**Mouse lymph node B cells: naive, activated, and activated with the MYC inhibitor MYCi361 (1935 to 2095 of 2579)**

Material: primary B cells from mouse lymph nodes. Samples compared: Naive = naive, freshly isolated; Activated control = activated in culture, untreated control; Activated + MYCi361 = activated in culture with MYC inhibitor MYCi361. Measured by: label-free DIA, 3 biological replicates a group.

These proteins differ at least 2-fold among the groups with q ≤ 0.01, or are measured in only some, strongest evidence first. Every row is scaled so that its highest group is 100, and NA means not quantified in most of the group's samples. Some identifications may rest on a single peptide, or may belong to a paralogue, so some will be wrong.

- Nip7 60S ribosome subunit biogenesis protein NIP7 homolog [Naive = 41, Activated control = 100, Activated + MYCi361 = 83]
- Akr7a2 Aflatoxin B1 aldehyde reductase member 2 [Naive = 100, Activated control = 45, Activated + MYCi361 = 65]
- Ube2r2 Ubiquitin-conjugating enzyme E2 R2 [Naive = 37, Activated control = 100, Activated + MYCi361 = 62]
- Fam107b Protein FAM107B [Naive = 100, Activated control = 36, Activated + MYCi361 = 58]
- Fbxo28 F-box only protein 28 [Naive = 37, Activated control = 100, Activated + MYCi361 = 61]
- Nsd2 Histone-lysine N-methyltransferase NSD2 [Naive = NA, Activated control = 100, Activated + MYCi361 = 33]
- Rps6kb1 Ribosomal protein S6 kinase beta-1 [Naive = 31, Activated control = 100, Activated + MYCi361 = 52]
- Cntrob Centrobin [Naive = 100, Activated control = 42, Activated + MYCi361 = 74]
- Mavs Mitochondrial antiviral-signaling protein [Naive = 100, Activated control = 48, Activated + MYCi361 = 68]
- Champ1 Chromosome alignment-maintaining phosphoprotein 1 [Naive = 47, Activated control = 100, Activated + MYCi361 = 80]
- Dnase2 Deoxyribonuclease-2-alpha [Naive = 38, Activated control = 100, Activated + MYCi361 = 83]
- Pgm2l1 Glucose 1,6-bisphosphate synthase [Naive = 100, Activated control = 37, Activated + MYCi361 = 63]
- Znf574 Zinc finger protein 574 [Naive = 100, Activated control = 30, Activated + MYCi361 = 60]
- Ripk2 Receptor-interacting serine/threonine-protein kinase 2 [Naive = 100, Activated control = 39, Activated + MYCi361 = 55]
- Spcs2 Signal peptidase complex subunit 2 [Naive = 100, Activated control = 48, Activated + MYCi361 = 65]
- Mrpl27 Large ribosomal subunit protein bL27m [Naive = 49, Activated control = 100, Activated + MYCi361 = 43]
- Zc3h4 Zinc finger CCCH domain-containing protein 4 [Naive = 100, Activated control = 44, Activated + MYCi361 = 49]
- Fus RNA-binding protein FUS [Naive = 100, Activated control = 47, Activated + MYCi361 = 52]
- Pex16 Peroxisomal membrane protein PEX16 [Naive = 45, Activated control = 100, Activated + MYCi361 = 94]
- Dnajb6 DnaJ homolog subfamily B member 6 [Naive = 45, Activated control = 100, Activated + MYCi361 = 89]
- Tbrg4 FAST kinase domain-containing protein 4 [Naive = 44, Activated control = 100, Activated + MYCi361 = 76]
- Rnpc3 RNA-binding region-containing protein 3 [Naive = 100, Activated control = 41, Activated + MYCi361 = 39]
- Borcs6 BLOC-1-related complex subunit 6 [Naive = 100, Activated control = 40, Activated + MYCi361 = 55]
- Ric8a Chaperone Ric-8A [Naive = 48, Activated control = 100, Activated + MYCi361 = 85]
- Slirp SRA stem-loop-interacting RNA-binding protein, mitochondrial [Naive = 44, Activated control = 100, Activated + MYCi361 = 76]
- Ubiad1 UbiA prenyltransferase domain-containing protein 1 [Naive = NA, Activated control = 100, Activated + MYCi361 = 37]
- Arhgap5 Rho GTPase-activating protein 5 [Naive = NA, Activated control = 100, Activated + MYCi361 = 25]
- Zmiz2 Zinc finger MIZ domain-containing protein 2 [Naive = 100, Activated control = 50, Activated + MYCi361 = 42]
- Prkaca cAMP-dependent protein kinase catalytic subunit alpha [Naive = 100, Activated control = 39, Activated + MYCi361 = 45]
- Cep170 Centrosomal protein of 170 kDa [Naive = 100, Activated control = 47, Activated + MYCi361 = 51]
- Nudt16 U8 snoRNA-decapping enzyme [Naive = 100, Activated control = 43, Activated + MYCi361 = 61]
- Fli1 Friend leukemia integration 1 transcription factor [Naive = 100, Activated control = 48, Activated + MYCi361 = 64]
- Fhl3 Four and a half LIM domains protein 3 [Naive = 48, Activated control = 100, Activated + MYCi361 = 77]
- Fam20b Glycosaminoglycan xylosylkinase [Naive = 100, Activated control = 41, Activated + MYCi361 = 37]
- Gba2 Non-lysosomal glucosylceramidase [Naive = 100, Activated control = 38, Activated + MYCi361 = 51]
- Celf1 CUGBP Elav-like family member 1 [Naive = 100, Activated control = 49, Activated + MYCi361 = 48]
- Sfn 14-3-3 protein sigma [Naive = 100, Activated control = 40, Activated + MYCi361 = 69]
- Lmf1 Lipase maturation factor 1 [Naive = 89, Activated control = 42, Activated + MYCi361 = 100]
- Lrch1 Leucine-rich repeat and calponin homology domain-containing protein 1 [Naive = 100, Activated control = 45, Activated + MYCi361 = 65]
- Acat1 Acetyl-CoA acetyltransferase, mitochondrial [Naive = 100, Activated control = 43, Activated + MYCi361 = 61]
- Eif2b5 Translation initiation factor eIF2B subunit epsilon [Naive = 44, Activated control = 100, Activated + MYCi361 = 85]
- Akap8l A-kinase anchor protein 8-like [Naive = 100, Activated control = 43, Activated + MYCi361 = 60]
- Crlf2 Cytokine receptor-like factor 2 [Naive = 43, Activated control = 54, Activated + MYCi361 = 100]
- Larp7 La-related protein 7 [Naive = 50, Activated control = 100, Activated + MYCi361 = 81]
- Mrps7 Small ribosomal subunit protein uS7m [Naive = 39, Activated control = 100, Activated + MYCi361 = 60]
- Rbbp7 Histone-binding protein RBBP7 [Naive = 47, Activated control = 100, Activated + MYCi361 = 68]
- Sptan1 Spectrin alpha chain, non-erythrocytic 1 [Naive = 100, Activated control = 49, Activated + MYCi361 = 63]
- Mrps15 Small ribosomal subunit protein uS15m [Naive = 45, Activated control = 100, Activated + MYCi361 = 74]
- Mtarc2 Mitochondrial amidoxime reducing component 2 [Naive = 100, Activated control = 49, Activated + MYCi361 = 60]
- Ptgr3 Prostaglandin reductase-3 [Naive = 100, Activated control = 47, Activated + MYCi361 = 76]
- Slc25a25 Mitochondrial adenyl nucleotide antiporter SLC25A25 [Naive = 32, Activated control = 30, Activated + MYCi361 = 100]
- Ppp1r18 Phostensin [Naive = 100, Activated control = 45, Activated + MYCi361 = 61]
- Dgkz Diacylglycerol kinase zeta [Naive = 100, Activated control = 47, Activated + MYCi361 = 53]
- Tspan2 Tetraspanin-2 [Naive = NA, Activated control = 100, Activated + MYCi361 = 26]
- Ulk3 Serine/threonine-protein kinase ULK3 [Naive = 100, Activated control = 39, Activated + MYCi361 = 59]
- Birc6 Dual E2 ubiquitin-conjugating enzyme/E3 ubiquitin-protein ligase BIRC6 [Naive = 43, Activated control = 100, Activated + MYCi361 = 62]
- Ano6 Anoctamin-6 [Naive = 100, Activated control = 30, Activated + MYCi361 = 47]
- Pik3cd Phosphatidylinositol 4,5-bisphosphate 3-kinase catalytic subunit delta isoform [Naive = 100, Activated control = 38, Activated + MYCi361 = 54]
- Anxa2 Annexin A2 [Naive = 100, Activated control = 30, Activated + MYCi361 = 78]
- Cfl2 Cofilin-2 [Naive = 100, Activated control = 31, Activated + MYCi361 = 60]
- Arhgap9 Q8Rho GTPase activating protein 9 [Naive = 100, Activated control = 42, Activated + MYCi361 = 87]
- Txndc12 Thioredoxin domain-containing protein 12 [Naive = 45, Activated control = 100, Activated + MYCi361 = 98]
- Rwdd1 RWD domain-containing protein 1 [Naive = 43, Activated control = 100, Activated + MYCi361 = 69]
- Polr3a B2DNA-directed RNA polymerase subunit [Naive = 45, Activated control = 100, Activated + MYCi361 = 79]
- Sdhb Succinate dehydrogenase [ubiquinone] iron-sulfur subunit, mitochondrial [Naive = 100, Activated control = 45, Activated + MYCi361 = 53]
- Cd81 CD81 antigen [Naive = 100, Activated control = 41, Activated + MYCi361 = 65]
- Uxt Protein UXT [Naive = 43, Activated control = 91, Activated + MYCi361 = 100]
- Sinhcaf SIN3-HDAC complex-associated factor [Naive = 100, Activated control = 37, Activated + MYCi361 = 93]
- Bzw1 eIF5-mimic protein 2 [Naive = 50, Activated control = 100, Activated + MYCi361 = 74]
- Plekhf2 Pleckstrin homology domain-containing family F member 2 [Naive = 100, Activated control = 46, Activated + MYCi361 = 65]
- Txnrd3 Thioredoxin reductase 3 [Naive = 39, Activated control = 100, Activated + MYCi361 = 57]
- Rpusd2 Pseudouridylate synthase RPUSD2 [Naive = 37, Activated control = 100, Activated + MYCi361 = 71]
- Abhd16a Phosphatidylserine lipase ABHD16A [Naive = 100, Activated control = 39, Activated + MYCi361 = 60]
- Rps7 Small ribosomal subunit protein eS7 [Naive = 46, Activated control = 100, Activated + MYCi361 = 60]
- Abcf3 ATP-binding cassette sub-family F member 3 [Naive = 46, Activated control = 100, Activated + MYCi361 = 74]
- Ubr1 E3 ubiquitin-protein ligase UBR1 [Naive = 100, Activated control = 53, Activated + MYCi361 = 47]
- Prkacb cAMP-dependent protein kinase catalytic subunit beta [Naive = 100, Activated control = 45, Activated + MYCi361 = 59]
- Uri1 Unconventional prefoldin RPB5 interactor [Naive = 38, Activated control = 100, Activated + MYCi361 = 94]
- Rps15 Small ribosomal subunit protein uS19 [Naive = 41, Activated control = 100, Activated + MYCi361 = 60]
- Fkbp2 Peptidyl-prolyl cis-trans isomerase FKBP2 [Naive = 50, Activated control = 100, Activated + MYCi361 = 80]
- Rere Arginine-glutamic acid dipeptide repeats protein [Naive = 100, Activated control = 31, Activated + MYCi361 = 36]
- Pygo2 Q80Pygopus 2 [Naive = 27, Activated control = 100, Activated + MYCi361 = 42]
- Pygm Glycogen phosphorylase, muscle form [Naive = 100, Activated control = 39, Activated + MYCi361 = 49]
- Anxa5 Annexin A5 [Naive = 100, Activated control = 46, Activated + MYCi361 = 78]
- Gpat4 Glycerol-3-phosphate acyltransferase 4 [Naive = 45, Activated control = 99, Activated + MYCi361 = 100]
- Nfic Nuclear factor 1 C-type [Naive = 100, Activated control = 39, Activated + MYCi361 = 56]
- Ccdc43 Coiled-coil domain-containing protein 43 [Naive = 37, Activated control = 100, Activated + MYCi361 = 87]
- Lipt1 Lipoyl amidotransferase LIPT1, mitochondrial [Naive = 36, Activated control = 100, Activated + MYCi361 = 56]
- Kdm4a Lysine-specific demethylase 4A [Naive = 42, Activated control = 32, Activated + MYCi361 = 100]
- Traf2 TNF receptor-associated factor 2 [Naive = 100, Activated control = 48, Activated + MYCi361 = 47]
- Ezr Ezrin [Naive = 100, Activated control = 45, Activated + MYCi361 = 62]
- Cenpa Histone H3-like centromeric protein A [Naive = 100, Activated control = 36, Activated + MYCi361 = 55]
- Tm6sf1 Transmembrane 6 superfamily member 1 [Naive = 100, Activated control = 39, Activated + MYCi361 = 37]
- Btaf1 E9B-TFIID TATA-box binding protein associated factor 1 [Naive = 50, Activated control = 100, Activated + MYCi361 = 85]
- Pank4 4'-phosphopantetheine phosphatase [Naive = 100, Activated control = 38, Activated + MYCi361 = 50]
- Dusp3 Dual specificity protein phosphatase 3 [Naive = 100, Activated control = 46, Activated + MYCi361 = 69]
- Fto Alpha-ketoglutarate-dependent dioxygenase FTO [Naive = 46, Activated control = 100, Activated + MYCi361 = 66]
- Ccar2 Cell cycle and apoptosis regulator protein 2 [Naive = 100, Activated control = 50, Activated + MYCi361 = 66]
- Prkag2 5'-AMP-activated protein kinase subunit gamma-2 [Naive = 81, Activated control = 43, Activated + MYCi361 = 100]
- Polr1e DNA-directed RNA polymerase I subunit RPA49 [Naive = 41, Activated control = 100, Activated + MYCi361 = 71]
- Scrn3 Secernin-3 [Naive = 100, Activated control = 38, Activated + MYCi361 = 65]
- Ide Insulin-degrading enzyme [Naive = 41, Activated control = 100, Activated + MYCi361 = 83]
- Rbm12b2 RNA-binding protein 12B-B [Naive = 46, Activated control = 100, Activated + MYCi361 = 80]
- Psme3ip1 PSME3-interacting protein [Naive = 40, Activated control = 100, Activated + MYCi361 = 63]
- Tmem201 Transmembrane protein 201 [Naive = 100, Activated control = 42, Activated + MYCi361 = 62]
- Sigmar1 Sigma non-opioid intracellular receptor 1 [Naive = 40, Activated control = 77, Activated + MYCi361 = 100]
- Nomo1 BOS complex subunit NOMO1 [Naive = 44, Activated control = 100, Activated + MYCi361 = 81]
- Dffa DNA fragmentation factor subunit alpha [Naive = 100, Activated control = 44, Activated + MYCi361 = 50]
- Zbp1 Z-DNA-binding protein 1 [Naive = 100, Activated control = 41, Activated + MYCi361 = 50]
- Mtch2 Mitochondrial carrier homolog 2 [Naive = 100, Activated control = 50, Activated + MYCi361 = 56]
- Cep135 Centrosomal protein of 135 kDa [Naive = 100, Activated control = 45, Activated + MYCi361 = 56]
- Zeb1 Zinc finger E-box-binding homeobox 1 [Naive = 34, Activated control = 69, Activated + MYCi361 = 100]
- Ctss Cathepsin S [Naive = 100, Activated control = 57, Activated + MYCi361 = 47]
- Polr1f DNA-directed RNA polymerase I subunit RPA43 [Naive = 44, Activated control = 100, Activated + MYCi361 = 78]
- Gart Trifunctional purine biosynthetic protein adenosine-3 [Naive = 49, Activated control = 100, Activated + MYCi361 = 70]
- Vav2 Guanine nucleotide exchange factor VAV2 [Naive = 100, Activated control = 37, Activated + MYCi361 = 40]
- Dnaja1 DnaJ homolog subfamily A member 1 [Naive = 47, Activated control = 100, Activated + MYCi361 = 65]
- Igf2r Cation-independent mannose-6-phosphate receptor [Naive = 46, Activated control = 100, Activated + MYCi361 = 90]
- Emc6 ER membrane protein complex subunit 6 [Naive = 46, Activated control = 100, Activated + MYCi361 = 92]
- Mrps6 Small ribosomal subunit protein bS6m [Naive = 35, Activated control = 100, Activated + MYCi361 = 53]
- Madd MAP kinase-activating death domain protein [Naive = 100, Activated control = 42, Activated + MYCi361 = 49]
- Tgfb1 Transforming growth factor beta-1 proprotein [Naive = 39, Activated control = 100, Activated + MYCi361 = 78]
- Asf1a Histone chaperone ASF1A [Naive = 43, Activated control = 100, Activated + MYCi361 = 100]
- Wars1 Tryptophan--tRNA ligase, cytoplasmic [Naive = 100, Activated control = 49, Activated + MYCi361 = 67]
- Sephs1 Selenide, water dikinase 1 [Naive = 100, Activated control = 46, Activated + MYCi361 = 59]
- Ppp1r16b Protein phosphatase 1 regulatory inhibitor subunit 16B [Naive = 33, Activated control = 97, Activated + MYCi361 = 100]
- Mak16 Protein MAK16 homolog [Naive = 44, Activated control = 100, Activated + MYCi361 = 82]
- Tap1 Antigen peptide transporter 1 [Naive = 100, Activated control = 49, Activated + MYCi361 = 67]
- Rab4b Ras-related protein Rab-4B [Naive = 100, Activated control = 49, Activated + MYCi361 = 65]
- Rpl26 Large ribosomal subunit protein uL24 [Naive = 43, Activated control = 100, Activated + MYCi361 = 65]
- Zfx Zinc finger X-chromosomal protein [Naive = 100, Activated control = 42, Activated + MYCi361 = 41]
- Tmem134 Transmembrane protein 134 [Naive = 100, Activated control = NA, Activated + MYCi361 = 36]
- Utrn E9Q6Utrophin [Naive = 100, Activated control = 42, Activated + MYCi361 = 49]
- Mlh1 DNA mismatch repair protein Mlh1 [Naive = 44, Activated control = 100, Activated + MYCi361 = 71]
- Ice2 Little elongation complex subunit 2 [Naive = 43, Activated control = 100, Activated + MYCi361 = 34]
- Hspa2 Heat shock-related 70 kDa protein 2 [Naive = 49, Activated control = 100, Activated + MYCi361 = 62]
- DSCC1 Sister chromatid cohesion protein DCC1 [Naive = NA, Activated control = 100, Activated + MYCi361 = 32]
- Skp1 S-phase kinase-associated protein 1 [Naive = 48, Activated control = 100, Activated + MYCi361 = 80]
- Ints15 Integrator complex subunit 15 [Naive = 100, Activated control = 39, Activated + MYCi361 = 57]
- Cyb5r1 NADH-cytochrome b5 reductase 1 [Naive = 48, Activated control = 37, Activated + MYCi361 = 100]
- Kmt2e Inactive histone-lysine N-methyltransferase 2E [Naive = 100, Activated control = 41, Activated + MYCi361 = 59]
- H2-T23 H-2 class I histocompatibility antigen, D-37 alpha chain [Naive = 50, Activated control = 100, Activated + MYCi361 = 98]
- Hmgcl Hydroxymethylglutaryl-CoA lyase, mitochondrial [Naive = 100, Activated control = 43, Activated + MYCi361 = 52]
- Usb1 U6 snRNA phosphodiesterase 1 [Naive = 100, Activated control = 38, Activated + MYCi361 = 67]
- Nek1 Serine/threonine-protein kinase Nek1 [Naive = 30, Activated control = 52, Activated + MYCi361 = 100]
- Tnfaip3 Tumor necrosis factor alpha-induced protein 3 [Naive = 100, Activated control = 47, Activated + MYCi361 = 61]
- Mrm1 rRNA methyltransferase 1, mitochondrial [Naive = 100, Activated control = 45, Activated + MYCi361 = 80]
- Pan2 PAN2-PAN3 deadenylation complex catalytic subunit Pan2 [Naive = 100, Activated control = 38, Activated + MYCi361 = 57]
- Scd2 Stearoyl-CoA desaturase 2 [Naive = NA, Activated control = 100, Activated + MYCi361 = 34]
- Casp7 Caspase-7 [Naive = 100, Activated control = 43, Activated + MYCi361 = 40]
- Rpap3 RNA polymerase II-associated protein 3 [Naive = 50, Activated control = 100, Activated + MYCi361 = 83]
- Stard3 StAR-related lipid transfer protein 3 [Naive = 100, Activated control = 33, Activated + MYCi361 = 35]
- Hsdl2 Hydroxysteroid dehydrogenase-like protein 2 [Naive = 100, Activated control = 36, Activated + MYCi361 = 87]
- Ttyh3 Protein tweety homolog 3 [Naive = 100, Activated control = 36, Activated + MYCi361 = 40]
- Arrdc1 Arrestin domain-containing protein 1 [Naive = 39, Activated control = 100, Activated + MYCi361 = 57]
- Atxn7 Ataxin-7 [Naive = NA, Activated control = 100, Activated + MYCi361 = 32]
- Mtss1 Protein MTSS 1 [Naive = 100, Activated control = 39, Activated + MYCi361 = 73]
- Arap2 Arf-GAP with Rho-GAP domain, ANK repeat and PH domain-containing protein 2 [Naive = 40, Activated control = 100, Activated + MYCi361 = 92]
- Pakap PALM2-AKAP2 fusion protein [Naive = 100, Activated control = 42, Activated + MYCi361 = 62]
- Alcam CD166 antigen [Naive = 43, Activated control = 100, Activated + MYCi361 = 100]
- Sec61a1 Protein transport protein Sec61 subunit alpha isoform 1 [Naive = 50, Activated control = 100, Activated + MYCi361 = 83]